== Protein levels in human SNU-423 and Hep3B2.1-7 liver cancer cells with and without NSUN7 (1 to 388 of 1553) ==

NSUN7 is a putative RNA 5-methylcytosine methyltransferase that is silenced by promoter hypermethylation in many liver cancer cells. Two hepatocellular carcinoma lines were compared, each in two NSUN7 states. SNU-423, which lacks NSUN7, received either an empty lentiviral vector or an NSUN7 expression construct. Hep3B2.1-7, which expresses NSUN7, was used either as parental cells or as a CRISPR-Cas9 NSUN7 knockout clone.

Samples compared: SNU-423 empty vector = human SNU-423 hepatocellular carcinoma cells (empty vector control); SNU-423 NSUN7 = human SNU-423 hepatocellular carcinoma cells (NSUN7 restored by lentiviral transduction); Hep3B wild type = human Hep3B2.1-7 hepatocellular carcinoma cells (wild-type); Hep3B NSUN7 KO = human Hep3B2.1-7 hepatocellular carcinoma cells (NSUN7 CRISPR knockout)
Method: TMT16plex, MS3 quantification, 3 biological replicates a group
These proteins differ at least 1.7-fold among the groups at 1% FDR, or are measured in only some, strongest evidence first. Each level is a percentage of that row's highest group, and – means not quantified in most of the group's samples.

symbol	protein	SNU-423 empty vector	SNU-423 NSUN7	Hep3B wild type	Hep3B NSUN7 KO
PLP2	Proteolipid protein 2	89	100	4	2
EPCAM	Epithelial cell adhesion molecule	5	3	78	100
CD44	CD44 antigen	60	100	4	3
ALDH1A1	Aldehyde dehydrogenase 1A1	6	7	97	100
FHL2	Four and a half LIM domains protein 2	94	100	8	5
FABP1	Fatty acid-binding protein, liver	5	4	100	71
CLDN1	Claudin-1	13	7	99	100
ARID3A	AT-rich interactive domain-containing protein 3A	10	9	76	100
MYH9	Myosin-9	76	100	10	8
S100A14	Protein S100-A14	11	8	100	86
AGXT	Alanine--glyoxylate aminotransferase	15	10	49	100
RFLNB	Refilin-B	85	100	14	9
GPX7	Glutathione peroxidase 7	11	9	100	66
ORM1	Alpha-1-acid glycoprotein 1	9	8	92	100
IGF2	Insulin-like growth factor 2	4	3	66	100
SLC16A2	Monocarboxylate transporter 8	99	100	9	7
CAV1	Caveolin-1	100	82	13	9
ST6GAL1	Beta-galactoside alpha-2,6-sialyltransferase 1	12	10	71	100
ITGA3	Integrin alpha-3	59	100	12	9
FOXA1	Hepatocyte nuclear factor 3-alpha	8	6	88	100
PTER	N-acetyltaurine hydrolase	18	11	92	100
MT2A	Metallothionein-2	64	100	5	4
A1CF	APOBEC1 complementation factor	14	10	79	100
CDKN2A	Cyclin-dependent kinase inhibitor 2A	12	11	100	71
ANXA1	Annexin A1	73	100	13	11
HSD11B2	11-beta-hydroxysteroid dehydrogenase type 2	14	11	93	100
CHST13	Carbohydrate sulfotransferase 13	13	11	100	85
CAPG	Macrophage-capping protein	14	9	93	100
PSMB9	Proteasome subunit beta type-9	92	100	13	11
ASS1	Argininosuccinate synthase	11	11	100	92
ASGR1	Asialoglycoprotein receptor 1	15	12	69	100
LAD1	Ladinin-1	14	11	91	100
CADM1	Cell adhesion molecule 1	79	100	16	10
PGAM2	Phosphoglycerate mutase 2	14	10	82	100
RAC2	Ras-related C3 botulinum toxin substrate 2	100	96	12	15
VIL1	Villin-1	15	12	78	100
MISP	Mitotic interactor and substrate of PLK1	13	11	100	94
PDZK1	Na(+)/H(+) exchange regulatory cofactor NHE-RF3	18	13	100	95
ASGR2	Asialoglycoprotein receptor 2	13	9	81	100
TAP2	Antigen peptide transporter 2	82	100	17	13
ABAT	4-aminobutyrate aminotransferase, mitochondrial	13	14	100	100
SLC27A2	Long-chain fatty acid transport protein 2	11	12	70	100
DPP4	Dipeptidyl peptidase 4	15	15	75	100
PJA1	E3 ubiquitin-protein ligase Praja-1	100	71	14	11
AKAP12	A-kinase anchor protein 12	83	100	17	14
SPARC	SPARC	83	100	18	14
PFKP	ATP-dependent 6-phosphofructokinase, platelet type	87	100	16	13
CKM	Creatine kinase M-type	18	12	65	100
HGD	Homogentisate 1,2-dioxygenase	16	15	85	100
COTL1	Coactosin-like protein	87	100	16	15
AGMAT	Guanidino acid hydrolase, mitochondrial	15	14	87	100
GBP1	Guanylate-binding protein 1	100	82	15	16
SLC4A4	Electrogenic sodium bicarbonate cotransporter 1	9	11	100	98
AMT	Aminomethyltransferase, mitochondrial	15	10	100	78
RFTN1	Raftlin	91	100	19	14
CBS	Cystathionine beta-synthase	16	15	100	99
HPN	Serine protease hepsin	13	13	89	100
H1-1	Histone H1.1	4	7	55	100
SLC2A2	Solute carrier family 2, facilitated glucose transporter member 2	14	17	72	100
PROX1	Prospero homeobox protein 1	20	16	100	87
PECR	Peroxisomal trans-2-enoyl-CoA reductase	16	16	64	100
CPS1	Carbamoyl-phosphate synthase [ammonia], mitochondrial	23	13	33	100
EEF1A2	Elongation factor 1-alpha 2	18	13	63	100
PODXL	Podocalyxin	44	100	13	9
TJP3	Tight junction protein ZO-3	11	23	67	100
TIMP1	Metalloproteinase inhibitor 1	98	100	20	12
APOBEC3C	DNA dC->dU-editing enzyme APOBEC-3C	38	100	11	9
NES	Nestin	19	15	100	76
FOSL1	Fos-related antigen 1	92	100	19	16
IFI16	Gamma-interferon-inducible protein 16	98	100	21	15
TMEM200A	Transmembrane protein 200A	96	100	13	23
AK5	Adenylate kinase isoenzyme 5	97	100	13	8
CKB	Creatine kinase B-type	20	14	61	100
EMC10	ER membrane protein complex subunit 10	66	100	22	10
GLUD2	Glutamate dehydrogenase 2, mitochondrial	16	16	100	65
PHYHIPL	Phytanoyl-CoA hydroxylase-interacting protein-like	19	17	95	100
SLC25A24	Mitochondrial adenyl nucleotide antiporter SLC25A24	76	100	12	9
GOLM1	Golgi membrane protein 1	100	93	21	18
ESPN	Espin	17	15	100	93
HNF4A	Hepatocyte nuclear factor 4-alpha	20	16	100	98
PGK1	Phosphoglycerate kinase 1	98	100	20	18
FHL1	Four and a half LIM domains protein 1	100	81	22	13
EHD2	EH domain-containing protein 2	100	94	24	18
B2M	Beta-2-microglobulin	100	87	18	19
CNN1	Calponin-1	65	100	18	16
SFRP1	Secreted frizzled-related protein 1	88	100	18	16
INPP4B	Inositol polyphosphate 4-phosphatase type II	100	77	20	22
MSN	Moesin	93	100	21	19
PLA2G12B	Group XIIB secretory phospholipase A2-like protein	15	14	84	100
STARD10	START domain-containing protein 10	18	21	60	100
HSPA12A	Heat shock 70 kDa protein 12A	89	100	9	7
PLIN4	Perilipin-4	19	17	100	80
TIMP2	Metalloproteinase inhibitor 2	99	100	23	16
IQGAP2	Ras GTPase-activating-like protein IQGAP2	18	22	70	100
ESRP1	Epithelial splicing regulatory protein 1	24	15	100	96
PSG1	Pregnancy-specific beta-1-glycoprotein 1	54	100	16	12
GPC6	Glypican-6	20	28	100	87
MYOF	Myoferlin	100	95	23	19
TCEA3	Transcription elongation factor A protein 3	12	9	69	100
PSPC1	Paraspeckle component 1	19	17	97	100
PDE1C	Dual specificity calcium/calmodulin-dependent 3',5'-cyclic nucleotide phosphodiesterase 1C	100	95	25	18
BASP1	Brain acid soluble protein 1	100	86	17	14
MBNL3	Muscleblind-like protein 3	18	8	100	44
ALDH1A3	Retinaldehyde dehydrogenase 3	100	88	24	19
FLNC	Filamin-C	80	100	21	23
TKT	Transketolase	99	100	23	20
MACROH2A2	Core histone macro-H2A.2	30	14	100	95
PPP1R9A	Neurabin-1	19	18	78	100
FSCN1	Fascin	19	20	99	100
CYP27A1	Sterol 26-hydroxylase, mitochondrial	22	22	100	78
DPYSL3	Dihydropyrimidinase-related protein 3	97	100	18	16
COL6A1	Collagen alpha-1(VI) chain	79	100	19	16
ISYNA1	Inositol-3-phosphate synthase 1	23	19	100	75
CD9	CD9 antigen	41	100	10	9
MOSPD1	Motile sperm domain-containing protein 1	100	94	26	19
CBR4	3-oxoacyl-[acyl-carrier-protein] reductase	17	19	80	100
ARHGEF10L	Rho guanine nucleotide exchange factor 10-like protein	22	21	91	100
ARL4C	ADP-ribosylation factor-like protein 4C	43	100	14	12
RDH10	Retinol dehydrogenase 10	26	20	79	100
VSNL1	Visinin-like protein 1	24	18	56	100
VIM	Vimentin	90	100	24	22
TGM2	Protein-glutamine gamma-glutamyltransferase 2	84	100	27	21
ANXA8L1	Annexin A8-like protein 1	92	100	20	24
CPA4	Carboxypeptidase A4	79	100	15	12
DCDC2	Doublecortin domain-containing protein 2	25	21	100	94
ANXA6	Annexin A6	100	90	24	20
PROM1	Prominin-1	20	21	81	100
ALDH4A1	Delta-1-pyrroline-5-carboxylate dehydrogenase, mitochondrial	20	26	100	85
QPRT	Nicotinate-nucleotide pyrophosphorylase [carboxylating]	20	18	72	100
PDE3B	cGMP-inhibited 3',5'-cyclic phosphodiesterase 3B	19	24	89	100
MTTP	Microsomal triglyceride transfer protein large subunit	22	18	96	100
FZD7	Frizzled-7	100	91	9	19
RB1	Retinoblastoma-associated protein	100	84	21	19
VCL	Vinculin	100	82	27	22
REEP5	Receptor expression-enhancing protein 5	87	100	15	20
PGPEP1	Pyroglutamyl-peptidase 1	20	19	78	100
MAP1B	Microtubule-associated protein 1B	100	98	20	21
SLC39A14	Metal cation symporter ZIP14	17	44	84	100
CD109	CD109 antigen	79	100	24	22
DYSF	Dysferlin	88	100	22	26
NUDT11	Diphosphoinositol polyphosphate phosphohydrolase 3-beta	100	86	20	17
TMEM47	Transmembrane protein 47	79	100	15	21
APOE	Apolipoprotein E	23	33	87	100
IFT27	Intraflagellar transport protein 27 homolog	100	94	16	15
AGT	Angiotensinogen	23	13	100	100
IREB2	Iron-responsive element-binding protein 2	23	22	82	100
IFI35	Interferon-induced 35 kDa protein	100	83	25	23
HK1	Hexokinase-1	90	100	25	24
LGALS3	Galectin-3	91	100	31	25
UGCG	Ceramide glucosyltransferase	66	100	24	21
NGEF	Ephexin-1	19	22	99	100
B4GAT1	Beta-1,4-glucuronyltransferase 1	23	21	75	100
CTSL	Procathepsin L	100	78	27	20
ECHDC3	Enoyl-CoA hydratase domain-containing protein 3, mitochondrial	26	18	91	100
IDH2	Isocitrate dehydrogenase [NADP], mitochondrial	25	25	100	97
CIB1	Calcium and integrin-binding protein 1	24	28	100	90
ADGRG6	Adhesion G-protein coupled receptor G6	24	23	72	100
TSPAN10	Tetraspanin-10	100	81	17	14
SORD	Sorbitol dehydrogenase	22	24	66	100
NUP210	Nuclear pore membrane glycoprotein 210	25	22	100	71
CMBL	Carboxymethylenebutenolidase homolog	100	92	23	28
CENPV	Centromere protein V	21	21	100	92
AKR1B1	Aldo-keto reductase family 1 member B1	100	92	23	21
HKDC1	Hexokinase HKDC1	81	100	30	22
CAMSAP3	Calmodulin-regulated spectrin-associated protein 3	26	28	96	100
PRKAR1B	cAMP-dependent protein kinase type I-beta regulatory subunit	14	13	43	100
CPM	Carboxypeptidase M	87	100	24	24
SLFN11	Schlafen family member 11	100	88	27	23
C1GALT1C1	C1GALT1-specific chaperone 1	100	92	14	20
EPB41L3	Band 4.1-like protein 3	91	100	22	18
ENAH	Protein enabled homolog	26	30	86	100
CERS4	Ceramide synthase 4	8	10	91	100
ALDH2	Aldehyde dehydrogenase, mitochondrial	23	27	81	100
NAT8	N-acetyltransferase 8	10	8	79	100
EPHX2	Bifunctional epoxide hydrolase 2	24	21	80	100
CLYBL	Citramalyl-CoA lyase, mitochondrial	34	23	100	99
RPS4Y1	Small ribosomal subunit protein eS4, Y isoform 1	98	100	20	21
GPC3	Glypican-3	24	24	79	100
VCAN	Versican core protein	65	100	23	19
MLPH	Melanophilin	85	100	19	17
AHNAK	Neuroblast differentiation-associated protein AHNAK	100	77	24	26
SDC2	Syndecan-2	20	9	89	100
CAVIN1	Caveolae-associated protein 1	80	100	27	23
SLC16A7	Monocarboxylate transporter 2	20	20	75	100
OLFML2A	Olfactomedin-like protein 2A	76	100	21	18
PDE5A	cGMP-specific 3',5'-cyclic phosphodiesterase	100	96	24	24
TUBA4A	Tubulin alpha-4A chain	94	100	24	25
GALNT3	Polypeptide N-acetylgalactosaminyltransferase 3	19	26	79	100
OAT	Ornithine aminotransferase, mitochondrial	85	100	31	26
DSTN	Destrin	100	86	25	26
F7	Coagulation factor VII	24	25	94	100
DUSP9	Dual specificity protein phosphatase 9	21	28	88	100
HIC2	Hypermethylated in cancer 2 protein	24	24	96	100
PROCR	Endothelial protein C receptor	41	100	14	13
CD82	CD82 antigen	100	85	27	21
FLNA	Filamin-A	92	100	39	25
AMPH	Amphiphysin	100	90	29	21
SERPINI1	Neuroserpin	23	21	88	100
ANPEP	Aminopeptidase N	35	16	100	91
FSTL1	Follistatin-related protein 1	100	99	25	30
TRIM58	E3 ubiquitin-protein ligase TRIM58	88	100	24	22
NIBAN2	Protein Niban 2	78	100	28	25
CAMK4	Calcium/calmodulin-dependent protein kinase type IV	86	100	21	19
DDX3Y	ATP-dependent RNA helicase DDX3Y	84	100	25	21
CAPN2	Calpain-2 catalytic subunit	100	94	34	28
CBR3	Carbonyl reductase [NADPH] 3	100	93	27	25
PSMB10	Proteasome subunit beta type-10	100	81	24	17
ETS1	Protein C-ets-1	100	57	12	18
TMEM40	Transmembrane protein 40	91	100	23	15
ACSS3	Acyl-CoA synthetase short-chain family member 3, mitochondrial	28	26	80	100
SCD5	Stearoyl-CoA desaturase 5	68	100	13	8
MSI1	RNA-binding protein Musashi homolog 1	27	17	100	91
CUL4B	Cullin-4B	100	92	28	28
SERPINF1	Pigment epithelium-derived factor	32	20	100	99
ZNF512	Zinc finger protein 512	100	77	17	16
EMD	Emerin	78	100	39	27
CLGN	Calmegin	21	22	100	98
LIN7A	Protein lin-7 homolog A	21	26	81	100
SALL2	Sal-like protein 2	17	23	82	100
CRIP2	Cysteine-rich protein 2	19	18	100	66
FARP1	FERM, ARHGEF and pleckstrin domain-containing protein 1	29	29	93	100
SNTB1	Beta-1-syntrophin	29	25	98	100
PON3	Serum paraoxonase/lactonase 3	26	24	64	100
PAPSS2	Bifunctional 3'-phosphoadenosine 5'-phosphosulfate synthase 2	91	100	29	26
SHB	SH2 domain-containing adapter protein B	100	60	23	17
ANXA2	Annexin A2	89	100	27	28
SULT1A1	Sulfotransferase 1A1	9	11	82	100
MSI2	RNA-binding protein Musashi homolog 2	16	17	66	100
SPTBN1	Spectrin beta chain, non-erythrocytic 1	29	33	91	100
FMNL1	Formin-like protein 1	100	95	33	26
ROBO1	Roundabout homolog 1	29	27	100	86
ECI1	Enoyl-CoA delta isomerase 1, mitochondrial	22	26	85	100
F11R	Junctional adhesion molecule A	28	28	85	100
ISOC1	Isochorismatase domain-containing protein 1	100	28	23	27
NQO1	NAD(P)H dehydrogenase [quinone] 1	21	17	26	100
ERAP2	Endoplasmic reticulum aminopeptidase 2	100	84	32	26
SEMA7A	Semaphorin-7A	91	100	28	20
MT1E	Metallothionein-1E	62	100	9	8
MVP	Major vault protein	94	100	18	14
TNC	Tenascin	83	100	26	24
CBX2	Chromobox protein homolog 2	32	27	95	100
GMPR	GMP reductase 1	79	100	21	15
MAP7D3	MAP7 domain-containing protein 3	100	81	29	32
LRRC20	Leucine-rich repeat-containing protein 20	97	100	30	28
GLRX	Glutaredoxin-1	100	99	28	34
IGFBP7	Insulin-like growth factor-binding protein 7	61	100	21	18
CDH13	Cadherin-13	89	100	21	19
TANC2	Protein TANC2	100	89	25	37
HLA-B	HLA class I histocompatibility antigen, B alpha chain	63	100	21	17
ZNF787	Zinc finger protein 787	33	29	90	100
COBLL1	Cordon-bleu protein-like 1	28	28	81	100
SLC16A10	Monocarboxylate transporter 10	27	24	75	100
CD55	Complement decay-accelerating factor	100	94	30	31
HSD17B8	(3R)-3-hydroxyacyl-CoA dehydrogenase	20	20	89	100
NADK2	NAD kinase 2, mitochondrial	33	25	87	100
ECH1	Delta(3,5)-Delta(2,4)-dienoyl-CoA isomerase, mitochondrial	24	24	97	100
ZNF7	Zinc finger protein 7	87	100	30	22
SH3BP4	SH3 domain-binding protein 4	80	100	28	24
MAOA	Amine oxidase [flavin-containing] A	24	24	100	84
UCHL1	Ubiquitin carboxyl-terminal hydrolase isozyme L1	37	12	44	100
CDCP1	CUB domain-containing protein 1	93	100	31	24
OAS3	2'-5'-oligoadenylate synthase 3	96	100	28	18
ENO3	Beta-enolase	34	27	100	88
SAMHD1	Deoxynucleoside triphosphate triphosphohydrolase SAMHD1	75	100	28	28
ACSL5	Long-chain-fatty-acid--CoA ligase 5	100	87	27	27
CTSB	Cathepsin B	87	100	33	28
MCTS1	Malignant T-cell-amplified sequence 1	100	34	22	20
GLI4	Zinc finger protein GLI4	100	98	14	16
MKI67	Proliferation marker protein Ki-67	100	96	34	28
WASH6P	WAS protein family homolog 6	77	100	24	23
OXCT1	Succinyl-CoA:3-ketoacid coenzyme A transferase 1, mitochondrial	83	100	31	27
GREM1	Gremlin-1	57	100	20	26
TXNRD1	Thioredoxin reductase 1, cytoplasmic	91	100	29	30
ORM2	Alpha-1-acid glycoprotein 2	24	21	81	100
AK3	GTP:AMP phosphotransferase AK3, mitochondrial	33	28	100	69
APOL2	Apolipoprotein L2	100	72	29	28
AXL	Tyrosine-protein kinase receptor UFO	97	100	30	30
CLU	Clusterin	26	27	86	100
COL4A2	Collagen alpha-2(IV) chain	100	90	27	33
CARD19	Caspase recruitment domain-containing protein 19	73	100	32	29
NEXN	Nexilin	100	91	30	27
MITF	Microphthalmia-associated transcription factor	95	100	30	29
FCHSD2	F-BAR and double SH3 domains protein 2	100	92	18	25
RHOB	Rho-related GTP-binding protein RhoB	30	23	81	100
GLRX3	Glutaredoxin-3	97	100	32	42
NIBAN1	Protein Niban 1	98	100	29	33
PCK2	Phosphoenolpyruvate carboxykinase [GTP], mitochondrial	32	36	100	99
PARVB	Beta-parvin	29	30	100	86
CAMK2D	Calcium/calmodulin-dependent protein kinase type II subunit delta	30	24	91	100
LSAMP	Limbic system-associated membrane protein	26	16	49	100
CEP55	Centrosomal protein of 55 kDa	92	100	31	29
ANGPTL8	Angiopoietin-like protein 8	34	16	100	75
SEPTIN5	Septin-5	19	19	100	87
CKLF	Chemokine-like factor	91	100	24	20
PRXL2A	Peroxiredoxin-like 2A	36	30	100	97
JPH2	Junctophilin-2	100	71	24	22
ERICH5	Glutamate-rich protein 5	35	29	99	100
CGN	Cingulin	30	27	88	100
LSR	Lipolysis-stimulated lipoprotein receptor	31	30	100	95
BCAM	Basal cell adhesion molecule	31	30	84	100
CEACAM1	Cell adhesion molecule CEACAM1	12	30	100	71
MAP1A	Microtubule-associated protein 1A	87	100	28	15
TNFAIP8L1	Tumor necrosis factor alpha-induced protein 8-like protein 1	27	25	81	100
POLB	DNA polymerase beta	28	29	89	100
TRAM2	Translocating chain-associated membrane protein 2	98	100	35	30
GPRC5A	Retinoic acid-induced protein 3	100	83	25	22
PTGR1	Prostaglandin reductase 1	98	100	24	29
NMI	N-myc-interactor	100	82	32	45
PSPH	Phosphoserine phosphatase	42	17	86	100
CACNA2D1	Voltage-dependent calcium channel subunit alpha-2/delta-1	100	98	25	33
TES	Testin	30	23	88	100
REXO2	Oligoribonuclease, mitochondrial	100	99	39	33
REEP3	Receptor expression-enhancing protein 3	98	100	31	28
FRK	Tyrosine-protein kinase FRK	33	25	97	100
SLC27A1	Long-chain fatty acid transport protein 1	87	100	35	29
PTPRG	Receptor-type tyrosine-protein phosphatase gamma	39	32	100	77
GIPC2	PDZ domain-containing protein GIPC2	10	11	71	100
PEA15	Astrocytic phosphoprotein PEA-15	100	87	34	28
CCN1	CCN family member 1	98	100	29	32
FKBP10	Peptidyl-prolyl cis-trans isomerase FKBP10	28	32	100	84
GLIPR1	Glioma pathogenesis-related protein 1	47	100	16	18
BCL7A	B-cell CLL/lymphoma 7 protein family member A	33	23	100	99
ALDH3A2	Aldehyde dehydrogenase family 3 member A2	29	29	63	100
NTHL1	Endonuclease III-like protein 1	100	88	36	30
SLC9A7	Sodium/hydrogen exchanger 7	87	100	31	29
HID1	Protein HID1	39	30	89	100
NMT2	Glycylpeptide N-tetradecanoyltransferase 2	100	97	33	25
FAM3C	Protein FAM3C	100	95	31	34
GALNT5	Polypeptide N-acetylgalactosaminyltransferase 5	93	100	20	21
UGDH	UDP-glucose 6-dehydrogenase	26	31	86	100
PDGFRB	Platelet-derived growth factor receptor beta	66	100	16	29
AHNAK2	Protein AHNAK2	100	72	26	20
SLC39A11	Zinc transporter ZIP11	15	34	78	100
ARHGAP29	Rho GTPase-activating protein 29	80	100	31	30
SERPINE1	Plasminogen activator inhibitor 1	82	100	29	22
GLCCI1	Glucocorticoid-induced transcript 1 protein	31	39	100	90
ERCC6L	DNA excision repair protein ERCC-6-like	100	98	40	35
CHD7	Chromodomain-helicase-DNA-binding protein 7	29	43	100	100
THEM6	Protein THEM6	32	44	100	90
FRAS1	Extracellular matrix organizing protein FRAS1	33	36	100	98
TCEAL4	Transcription elongation factor A protein-like 4	100	86	44	33
IL1RAP	Interleukin-1 receptor accessory protein	31	30	100	71
SH3KBP1	SH3 domain-containing kinase-binding protein 1	100	99	37	34
ITGA1	Integrin alpha-1	37	31	100	89
GLDC	Glycine dehydrogenase (decarboxylating), mitochondrial	24	24	100	99
MYO1D	Unconventional myosin-Id	36	28	89	100
ACADVL	Very long-chain specific acyl-CoA dehydrogenase, mitochondrial	31	33	99	100
SMS	Spermine synthase	100	98	34	31
KIF3C	Kinesin-like protein KIF3C	100	92	27	35
ANXA4	Annexin A4	27	25	100	84
SEMA3C	Semaphorin-3C	100	79	35	22
RAB3D	Ras-related protein Rab-3D	23	23	67	100
ACSL3	Fatty acid CoA ligase Acsl3	30	33	78	100
SULT2A1	Sulfotransferase 2A1	23	36	62	100
TXNRD2	Thioredoxin reductase 2, mitochondrial	34	40	100	92
MAOB	Amine oxidase [flavin-containing] B	29	28	100	85
HLA-A	HLA class I histocompatibility antigen, A alpha chain	56	100	22	20
IGBP1	Immunoglobulin-binding protein 1	100	97	42	36
LPCAT3	Lysophospholipid acyltransferase 5	35	37	100	95
PPL	Periplakin	40	36	100	98
PHB1	Prohibitin 1	18	32	64	100
HPRT1	Hypoxanthine-guanine phosphoribosyltransferase	75	100	26	16
HACD3	Very-long-chain (3R)-3-hydroxyacyl-CoA dehydratase 3	36	34	100	93
MAGED1	Melanoma-associated antigen D1	96	100	35	24
RRAD	GTP-binding protein RAD	100	75	38	30
ZWINT	Outer kinetochore KNL1 complex subunit ZWINT	100	83	30	34
PBDC1	Protein PBDC1	80	100	34	33
MX2	Interferon-induced GTP-binding protein Mx2	18	100	15	11
MX1	Interferon-induced GTP-binding protein Mx1	18	100	15	11
EPB41L5	Band 4.1-like protein 5	34	34	78	100
ATP2B4	Plasma membrane calcium-transporting ATPase 4	96	100	44	26
LZTFL1	Leucine zipper transcription factor-like protein 1	100	95	45	33
SLC12A7	Solute carrier family 12 member 7	40	34	90	100
ZNF22	Zinc finger protein 22	100	85	28	25
COL5A2	Collagen alpha-2(V) chain	29	34	88	100
GLTPD2	Glycolipid transfer protein domain-containing protein 2	16	28	74	100
FTL	Ferritin light chain	100	80	45	33
TP53I11	Tumor protein p53-inducible protein 11	100	92	30	38
PLOD2	Procollagen-lysine,2-oxoglutarate 5-dioxygenase 2	98	100	46	36
CCNL2	Cyclin-L2	32	23	75	100
CT45A10	Cancer/testis antigen family 45 member A10	100	83	27	18
DOCK10	Dedicator of cytokinesis protein 10	100	97	27	23
GAB1	GRB2-associated-binding protein 1	26	28	100	94
PDE10A	cAMP and cAMP-inhibited cGMP 3',5'-cyclic phosphodiesterase 10A	100	94	31	31
PLCB4	1-phosphatidylinositol 4,5-bisphosphate phosphodiesterase beta-4	78	100	35	35
AP1S1	AP-1 complex subunit sigma-1A	35	33	93	100
FIZ1	Flt3-interacting zinc finger protein 1	35	29	100	92
PYM1	Partner of Y14 and mago	36	29	92	100

The largest differences separate the two cell lines rather than the NSUN7 states. Hep3B carries hepatocyte and epithelial proteins such as FABP1, ASGR1, ASS1, ORM1, FOXA1 and EPCAM, while SNU-423 carries CD44, caveolin-1, annexin A1, myosin-9 and integrin alpha-3, in keeping with its mesenchymal-like character. The knockout is a single-cell-derived clone, so differences between it and parental Hep3B can reflect clonal variation as well as loss of NSUN7.